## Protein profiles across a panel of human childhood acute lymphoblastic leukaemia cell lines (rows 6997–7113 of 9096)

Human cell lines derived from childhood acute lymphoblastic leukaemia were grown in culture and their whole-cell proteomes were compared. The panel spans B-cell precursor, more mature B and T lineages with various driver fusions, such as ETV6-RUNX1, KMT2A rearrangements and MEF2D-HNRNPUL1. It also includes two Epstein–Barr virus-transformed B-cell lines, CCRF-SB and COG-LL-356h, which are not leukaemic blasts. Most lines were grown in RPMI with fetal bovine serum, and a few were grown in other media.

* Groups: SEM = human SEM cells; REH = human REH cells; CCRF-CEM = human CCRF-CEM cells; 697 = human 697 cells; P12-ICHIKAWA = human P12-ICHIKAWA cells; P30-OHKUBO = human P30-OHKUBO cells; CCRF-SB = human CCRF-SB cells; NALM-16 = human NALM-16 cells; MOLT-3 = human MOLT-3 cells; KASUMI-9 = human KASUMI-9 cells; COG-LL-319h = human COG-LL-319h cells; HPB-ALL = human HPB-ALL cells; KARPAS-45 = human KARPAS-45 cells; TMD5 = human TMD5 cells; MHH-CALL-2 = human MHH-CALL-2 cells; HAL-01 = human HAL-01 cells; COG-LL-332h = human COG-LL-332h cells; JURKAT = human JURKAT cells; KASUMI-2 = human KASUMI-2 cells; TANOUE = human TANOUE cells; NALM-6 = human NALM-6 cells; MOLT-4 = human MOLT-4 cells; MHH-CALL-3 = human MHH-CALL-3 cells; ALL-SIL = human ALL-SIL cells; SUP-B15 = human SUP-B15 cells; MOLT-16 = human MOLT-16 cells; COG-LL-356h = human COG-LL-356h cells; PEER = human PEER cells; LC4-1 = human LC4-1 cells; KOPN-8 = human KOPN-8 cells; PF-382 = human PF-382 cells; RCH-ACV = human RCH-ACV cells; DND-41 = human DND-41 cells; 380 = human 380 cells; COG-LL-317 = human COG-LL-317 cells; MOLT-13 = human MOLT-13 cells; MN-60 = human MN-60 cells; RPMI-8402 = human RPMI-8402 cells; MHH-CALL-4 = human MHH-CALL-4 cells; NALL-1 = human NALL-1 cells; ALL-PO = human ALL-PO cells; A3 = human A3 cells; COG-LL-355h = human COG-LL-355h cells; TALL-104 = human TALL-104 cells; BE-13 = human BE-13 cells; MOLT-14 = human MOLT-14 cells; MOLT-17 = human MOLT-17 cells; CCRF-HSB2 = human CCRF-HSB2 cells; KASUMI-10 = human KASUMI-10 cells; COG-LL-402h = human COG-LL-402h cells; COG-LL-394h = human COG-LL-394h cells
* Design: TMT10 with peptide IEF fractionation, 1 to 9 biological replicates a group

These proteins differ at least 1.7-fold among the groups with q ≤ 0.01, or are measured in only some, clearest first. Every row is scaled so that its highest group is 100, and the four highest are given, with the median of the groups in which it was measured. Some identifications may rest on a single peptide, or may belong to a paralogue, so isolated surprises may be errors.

gene	protein_name	levels
RHBDD2	Rhomboid domain-containing protein 2	JURKAT (100), COG-LL-317 (90), PF-382 (84), PEER (84), median of 51 (62)
FAM111A	Serine protease FAM111A	KOPN-8 (100), MHH-CALL-3 (96), JURKAT (96), 380 (95), median of 51 (80)
MPPE1	metallophosphoesterase 1	TALL-104 (100), COG-LL-332h (75), COG-LL-394h (70), CCRF-CEM (66), median of 50 (43)
CLN3	CLN3 lysosomal/endosomal transmembrane protein, battenin	COG-LL-355h (100), COG-LL-394h (93), CCRF-HSB2 (74), BE-13 (72), median of 51 (52)
CHID1	Chitinase domain-containing protein 1	COG-LL-394h (100), COG-LL-355h (92), KASUMI-10 (89), LC4-1 (87), median of 51 (71)
VTI1B	Vesicle transport through interaction with t-SNAREs homolog 1B	NALM-16 (100), TANOUE (90), CCRF-SB (84), MOLT-14 (80), median of 51 (66)
GOLGA2	Golgin subfamily A member 2	COG-LL-332h (100), TALL-104 (96), PF-382 (88), MOLT-4 (87), median of 51 (75)
DNAJB11	DnaJ homolog subfamily B member 11	TALL-104 (100), TANOUE (88), CCRF-SB (86), KASUMI-10 (77), median of 51 (63)
NSMAF	Protein FAN	MOLT-3 (100), MOLT-4 (98), ALL-SIL (96), RCH-ACV (91), median of 51 (75)
RPAP3	RNA polymerase II-associated protein 3	P12-ICHIKAWA (100), MN-60 (95), ALL-PO (92), TANOUE (87), median of 51 (74)
ALG6	Dolichyl pyrophosphate Man9GlcNAc2 alpha-1,3-glucosyltransferase	ALL-PO (100), BE-13 (99), KASUMI-10 (92), P12-ICHIKAWA (91), median of 51 (63)
TRAPPC10	Trafficking protein particle complex subunit 10	TALL-104 (100), COG-LL-394h (83), CCRF-HSB2 (82), MHH-CALL-2 (79), median of 51 (61)
IFRD2	Interferon-related developmental regulator 2	MN-60 (100), 697 (67), ALL-PO (61), KASUMI-2 (61), median of 51 (41)
LRRC8A	Volume-regulated anion channel subunit LRRC8A	NALM-6 (100), COG-LL-355h (95), 380 (93), MN-60 (92), median of 51 (75)
CTIF	CBP80/20-dependent translation initiation factor	COG-LL-355h (100), A3 (86), ALL-PO (74), P12-ICHIKAWA (74), median of 22 (40)
KBTBD4	Kelch repeat and BTB domain-containing protein 4	MOLT-14 (100), COG-LL-402h (88), TALL-104 (84), KASUMI-10 (83), median of 51 (67)
TYRO3	TYRO3 protein tyrosine kinase	COG-LL-317 (100), KARPAS-45 (93), 697 (78), REH (76), median of 43 (35)
PRCC	Proline-rich protein PRCC	MN-60 (100), TANOUE (91), NALL-1 (89), ALL-PO (88), median of 51 (72)
NOP14	Nucleolar protein 14	ALL-PO (100), TANOUE (99), A3 (97), JURKAT (89), median of 51 (66)
EAPP	E2F-associated phosphoprotein	RPMI-8402 (100), REH (94), PF-382 (87), MOLT-3 (87), median of 51 (70)
AKAP10	A-kinase anchor protein 10, mitochondrial	TALL-104 (100), P12-ICHIKAWA (97), MOLT-16 (95), MOLT-17 (94), median of 51 (72)
TRMT13	tRNA:m(4)X modification enzyme TRM13 homolog	ALL-PO (100), SEM (97), TANOUE (97), MN-60 (95), median of 51 (76)
ZNF100	Zinc finger protein 100	KASUMI-10 (100), COG-LL-332h (96), COG-LL-319h (96), MOLT-3 (94), median of 51 (74)
DDX28	Probable ATP-dependent RNA helicase DDX28	697 (100), MN-60 (98), TMD5 (91), SEM (89), median of 51 (68)
PRKAA2	5'-AMP-activated protein kinase catalytic subunit alpha-2	COG-LL-402h (100), PF-382 (72), KASUMI-2 (51), CCRF-CEM (29), median of 9 (20)
UGP2	UTP--glucose-1-phosphate uridylyltransferase	COG-LL-332h (100), CCRF-HSB2 (88), BE-13 (72), PEER (64), median of 28 (16)
ARL6IP4	ADP-ribosylation factor-like protein 6-interacting protein 4	A3 (100), TALL-104 (88), COG-LL-355h (83), HPB-ALL (80), median of 51 (47)
RNASEH1	Ribonuclease H1	A3 (100), JURKAT (94), KARPAS-45 (74), TANOUE (60), median of 51 (48)
ZNF480	Zinc finger protein 480	SEM (100), 697 (99), RCH-ACV (91), HPB-ALL (84), median of 51 (66)
ZSCAN29	Zinc finger and SCAN domain-containing protein 29	MHH-CALL-2 (100), LC4-1 (92), P30-OHKUBO (91), HPB-ALL (86), median of 51 (69)
ORC6	Origin recognition complex subunit 6	MOLT-4 (100), JURKAT (98), TANOUE (96), SEM (94), median of 51 (69)
SYCE2	Synaptonemal complex central element protein 2	NALM-16 (100), BE-13 (73), DND-41 (54), MOLT-17 (45), median of 40 (23)
CDC25C	M-phase inducer phosphatase 3	KARPAS-45 (100), A3 (66), HPB-ALL (64), MOLT-17 (64), median of 51 (48)
EMD	Emerin	MOLT-3 (100), ALL-PO (97), NALL-1 (87), MOLT-4 (86), median of 51 (69)
E2F3	Transcription factor E2F3	JURKAT (100), MOLT-3 (89), KASUMI-9 (86), MOLT-4 (83), median of 51 (67)
RPL5	Large ribosomal subunit protein uL18	MN-60 (100), 697 (89), COG-LL-356h (86), MOLT-16 (85), median of 51 (70)
MRPL23	Large ribosomal subunit protein uL23m	CCRF-SB (100), MN-60 (99), ALL-PO (95), MOLT-14 (85), median of 49 (58)
ZNG1B	Zinc-regulated GTPase metalloprotein activator 1B	HPB-ALL (100), NALL-1 (94), CCRF-HSB2 (87), HAL-01 (83), median of 50 (58)
TRMT1	tRNA (guanine(26)-N(2))-dimethyltransferase	NALM-16 (100), TMD5 (98), BE-13 (97), MHH-CALL-2 (93), median of 51 (74)
PLCD3	1-phosphatidylinositol 4,5-bisphosphate phosphodiesterase delta-3	ALL-PO (100), PEER (96), JURKAT (96), REH (85), median of 50 (49)
KIAA0753	Protein moonraker	380 (100), MHH-CALL-3 (98), COG-LL-356h (93), COG-LL-402h (93), median of 51 (77)
RABIF	Guanine nucleotide exchange factor MSS4	COG-LL-402h (100), CCRF-HSB2 (94), KASUMI-2 (88), TALL-104 (88), median of 51 (60)
NR1D2	Nuclear receptor subfamily 1 group D member 2	697 (100), DND-41 (74), P12-ICHIKAWA (50), ALL-PO (50), median of 27 (34)
DCAF8	DDB1- and CUL4-associated factor 8	ALL-PO (100), MN-60 (90), CCRF-SB (89), A3 (88), median of 51 (64)
GBA2	Non-lysosomal glucosylceramidase	SUP-B15 (100), TALL-104 (85), BE-13 (84), COG-LL-355h (81), median of 51 (52)
BPTF	Nucleosome-remodeling factor subunit BPTF	PF-382 (100), MOLT-3 (93), P12-ICHIKAWA (92), MOLT-14 (87), median of 50 (61)
ATP6V1G1	V-type proton ATPase subunit G 1	COG-LL-394h (100), TALL-104 (93), JURKAT (82), TMD5 (82), median of 51 (66)
LTBP4	Latent-transforming growth factor beta-binding protein 4	NALM-6 (100), KASUMI-2 (46), BE-13 (43), 697 (42), median of 34 (22)
POLR1F	DNA-directed RNA polymerase I subunit RPA43	ALL-PO (100), P30-OHKUBO (96), TMD5 (92), PEER (88), median of 51 (74)
FBXO30	F-box only protein 30	HAL-01 (100), MN-60 (96), LC4-1 (94), REH (92), median of 51 (69)
USP33	Ubiquitin carboxyl-terminal hydrolase 33	TANOUE (100), SEM (93), RCH-ACV (81), KASUMI-10 (80), median of 51 (61)
RFC4	Replication factor C subunit 4	DND-41 (100), JURKAT (94), KARPAS-45 (94), MOLT-13 (93), median of 51 (78)
ZNF850	Zinc finger protein 850	SEM (100), RCH-ACV (77), KOPN-8 (69), MOLT-13 (66), median of 36 (37)
TMEM245	Transmembrane protein 245	COG-LL-394h (100), SUP-B15 (88), LC4-1 (86), ALL-PO (84), median of 51 (60)
RPL36A	Large ribosomal subunit protein eL42	697 (100), MN-60 (94), MOLT-16 (83), JURKAT (80), median of 51 (68)
BACH1	Transcription regulator protein BACH1	KASUMI-9 (100), LC4-1 (94), DND-41 (90), MHH-CALL-2 (87), median of 51 (66)
FBXW8	F-box/WD repeat-containing protein 8	KASUMI-2 (100), REH (76), ALL-PO (76), KOPN-8 (75), median of 51 (57)
TDG	thymine DNA glycosylase	ALL-PO (100), TALL-104 (78), MN-60 (77), COG-LL-394h (73), median of 51 (49)
LARP4	La-related protein 4	JURKAT (100), 697 (80), TANOUE (77), A3 (71), median of 51 (48)
NXT1	NTF2-related export protein 1	MHH-CALL-3 (100), COG-LL-319h (93), REH (89), RCH-ACV (87), median of 51 (74)
GGA3	ADP-ribosylation factor-binding protein GGA3	COG-LL-356h (100), TALL-104 (91), P12-ICHIKAWA (91), CCRF-SB (91), median of 51 (67)
ANKRD13B	Ankyrin repeat domain-containing protein 13B	A3 (100), RCH-ACV (60), 697 (57), MOLT-3 (55), median of 51 (33)
FTO	Alpha-ketoglutarate-dependent dioxygenase FTO	ALL-SIL (100), PEER (94), BE-13 (93), ALL-PO (92), median of 51 (76)
EEF2	Elongation factor 2	MN-60 (100), MOLT-17 (93), TANOUE (92), CCRF-SB (92), median of 51 (73)
THAP12	52 kDa repressor of the inhibitor of the protein kinase	DND-41 (100), HPB-ALL (92), PF-382 (92), NALL-1 (89), median of 51 (74)
SPINT1	Kunitz-type protease inhibitor 1	P30-OHKUBO (100), MHH-CALL-2 (78), KASUMI-9 (68), NALL-1 (52), median of 21 (29)
EEF1B2	Elongation factor 1-beta	JURKAT (100), HPB-ALL (97), A3 (97), TANOUE (95), median of 51 (71)
ARL2	ADP-ribosylation factor-like protein 2	TANOUE (100), ALL-PO (89), KASUMI-10 (87), KASUMI-2 (86), median of 51 (67)
UQCC3	Ubiquinol-cytochrome-c reductase complex assembly factor 3	KASUMI-10 (100), 697 (98), MN-60 (96), SEM (92), median of 51 (59)
MEGF8	Multiple epidermal growth factor-like domains protein 8	P12-ICHIKAWA (100), 697 (92), ALL-PO (83), BE-13 (78), median of 51 (51)
ATP6V1F	V-type proton ATPase subunit F	TALL-104 (100), A3 (93), NALM-16 (92), JURKAT (89), median of 51 (70)
KAT8	Histone acetyltransferase KAT8	COG-LL-319h (100), PEER (97), KASUMI-9 (96), DND-41 (95), median of 51 (87)
RANBP9	Ran-binding protein 9	ALL-PO (100), PEER (99), P30-OHKUBO (91), NALL-1 (88), median of 51 (74)
CFAP410	Cilia- and flagella-associated protein 410	MOLT-4 (100), MOLT-3 (97), KARPAS-45 (97), MHH-CALL-2 (96), median of 51 (74)
GTF3C4	General transcription factor 3C polypeptide 4	HPB-ALL (100), RPMI-8402 (96), TANOUE (96), MOLT-13 (94), median of 51 (82)
WDR83	WD repeat domain-containing protein 83	HPB-ALL (100), P12-ICHIKAWA (95), COG-LL-319h (91), PEER (90), median of 51 (75)
DXO	Decapping and exoribonuclease protein	HPB-ALL (100), KASUMI-10 (93), MN-60 (92), 380 (90), median of 51 (66)
POLR3K	DNA-directed RNA polymerase III subunit RPC10	697 (100), TANOUE (97), KASUMI-2 (93), ALL-PO (90), median of 51 (72)
PHPT1	14 kDa phosphohistidine phosphatase	COG-LL-355h (100), COG-LL-394h (93), TALL-104 (85), COG-LL-332h (82), median of 51 (54)
LMAN2L	VIP36-like protein	REH (100), COG-LL-355h (94), BE-13 (87), KASUMI-9 (84), median of 51 (65)
ITCH	E3 ubiquitin-protein ligase Itchy homolog	LC4-1 (100), CCRF-CEM (92), MOLT-4 (92), BE-13 (87), median of 51 (68)
CCDC167	Coiled-coil domain-containing protein 167	PEER (100), 697 (86), BE-13 (82), HPB-ALL (78), median of 51 (61)
ZNF772	Zinc finger protein 772	MOLT-13 (100), CCRF-CEM (89), DND-41 (88), TMD5 (83), median of 37 (48)
EHMT1	Histone-lysine N-methyltransferase EHMT1	KASUMI-9 (100), NALL-1 (99), MHH-CALL-3 (92), ALL-SIL (85), median of 51 (66)
VPS13A	Intermembrane lipid transfer protein VPS13A	MHH-CALL-3 (100), COG-LL-402h (80), RPMI-8402 (78), KASUMI-9 (76), median of 46 (57)
DNAJB14	DnaJ homolog subfamily B member 14	PF-382 (100), CCRF-CEM (98), RPMI-8402 (93), DND-41 (90), median of 51 (63)
FGD5	FYVE, RhoGEF and PH domain-containing protein 5	CCRF-HSB2 (100), PEER (86), BE-13 (25), MHH-CALL-4 (22), median of 17 (14)
HAL	Histidine ammonia-lyase	COG-LL-394h (100), COG-LL-355h (64), MHH-CALL-3 (56), MHH-CALL-4 (56), median of 50 (24)
COL23A1	Collagen alpha-1(XXIII) chain	KASUMI-10 (100), RCH-ACV (23), MOLT-14 (20), COG-LL-356h (18), median of 8 (18)
AAMP	angio associated migratory cell protein	MOLT-4 (100), JURKAT (97), A3 (96), MN-60 (92), median of 51 (67)
DDX39A	ATP-dependent RNA helicase DDX39A	TANOUE (100), HPB-ALL (98), COG-LL-319h (94), NALM-6 (94), median of 51 (74)
ANK1	Ankyrin-1	COG-LL-356h (100), CCRF-SB (79), NALM-16 (25), P30-OHKUBO (25), median of 27 (13)
CCZ1B	Vacuolar fusion protein CCZ1 homolog B	A3 (100), TALL-104 (87), P30-OHKUBO (82), JURKAT (79), median of 51 (66)
FUT7	Alpha-(1,3)-fucosyltransferase 7	SUP-B15 (100), TMD5 (78), NALL-1 (56), COG-LL-394h (41), median of 51 (23)
FBXL3	F-box/LRR-repeat protein 3	DND-41 (100), COG-LL-394h (95), CCRF-HSB2 (90), KOPN-8 (87), median of 51 (72)
NEK8	Serine/threonine-protein kinase Nek8	COG-LL-402h (100), NALM-16 (78), ALL-PO (66), KOPN-8 (63), median of 50 (34)
VAMP2	vesicle associated membrane protein 2	TALL-104 (100), PEER (71), COG-LL-355h (70), CCRF-HSB2 (66), median of 51 (50)
PGBD5	PiggyBac transposable element-derived protein 5	NALM-6 (100), KASUMI-10 (39), MHH-CALL-3 (30), COG-LL-356h (28), median of 16 (21)
CAP1	Adenylyl cyclase-associated protein 1	TALL-104 (100), NALL-1 (61), CCRF-HSB2 (51), SUP-B15 (51), median of 51 (32)
CHPF2	chondroitin polymerizing factor 2	PEER (100), CCRF-CEM (98), BE-13 (91), COG-LL-332h (86), median of 51 (64)
UVSSA	UV-stimulated scaffold protein A	MOLT-3 (100), MOLT-4 (99), COG-LL-317 (91), MN-60 (83), median of 51 (68)
PSMG1	Proteasome assembly chaperone 1	MHH-CALL-2 (100), KARPAS-45 (99), TANOUE (93), BE-13 (91), median of 51 (72)
PDHA1	Pyruvate dehydrogenase E1 component subunit alpha, somatic form, mitochondrial	TMD5 (100), COG-LL-355h (96), MN-60 (94), MHH-CALL-4 (91), median of 51 (72)
CAPS	calcyphosine	BE-13 (100), ALL-SIL (81), RPMI-8402 (78), PEER (76), median of 51 (53)
JADE1	Protein Jade-1	MOLT-4 (100), SEM (96), 697 (94), JURKAT (92), median of 51 (75)
TUBD1	Tubulin delta chain	A3 (100), TANOUE (74), PEER (72), BE-13 (70), median of 51 (46)
FBXO33	F-box only protein 33	NALM-16 (100), MOLT-16 (92), PEER (92), A3 (90), median of 51 (69)
RFX3	regulatory factor X3	KASUMI-9 (100), BE-13 (88), 380 (87), MHH-CALL-2 (84), median of 43 (52)
BCLAF1	Bcl-2-associated transcription factor 1	JURKAT (100), KOPN-8 (88), HPB-ALL (86), DND-41 (86), median of 51 (69)
RRM2	Ribonucleoside-diphosphate reductase subunit M2	PF-382 (100), JURKAT (95), COG-LL-317 (90), KARPAS-45 (88), median of 51 (62)
NDUFAF3	NADH dehydrogenase [ubiquinone] 1 alpha subcomplex assembly factor 3	KASUMI-10 (100), ALL-PO (85), COG-LL-394h (83), HAL-01 (78), median of 51 (64)
AC002310.4	novel transcript	MOLT-4 (100), HPB-ALL (87), COG-LL-355h (79), COG-LL-394h (68), median of 51 (43)
MYL1	Myosin light chain 1/3, skeletal muscle isoform	MHH-CALL-4 (100), TMD5 (96), SUP-B15 (96), CCRF-HSB2 (93), median of 51 (70)
UBL7	Ubiquitin-like protein 7	RPMI-8402 (100), CCRF-HSB2 (83), BE-13 (82), COG-LL-394h (82), median of 51 (70)
UQCR10	Cytochrome b-c1 complex subunit 9	TANOUE (100), TALL-104 (73), 697 (72), ALL-PO (72), median of 51 (54)
NAA50	N(alpha)-acetyltransferase 50, NatE catalytic subunit	TANOUE (100), BE-13 (81), PEER (80), MN-60 (79), median of 51 (66)
ZNF267	Zinc finger protein 267	KOPN-8 (100), NALL-1 (88), COG-LL-356h (79), COG-LL-355h (73), median of 51 (58)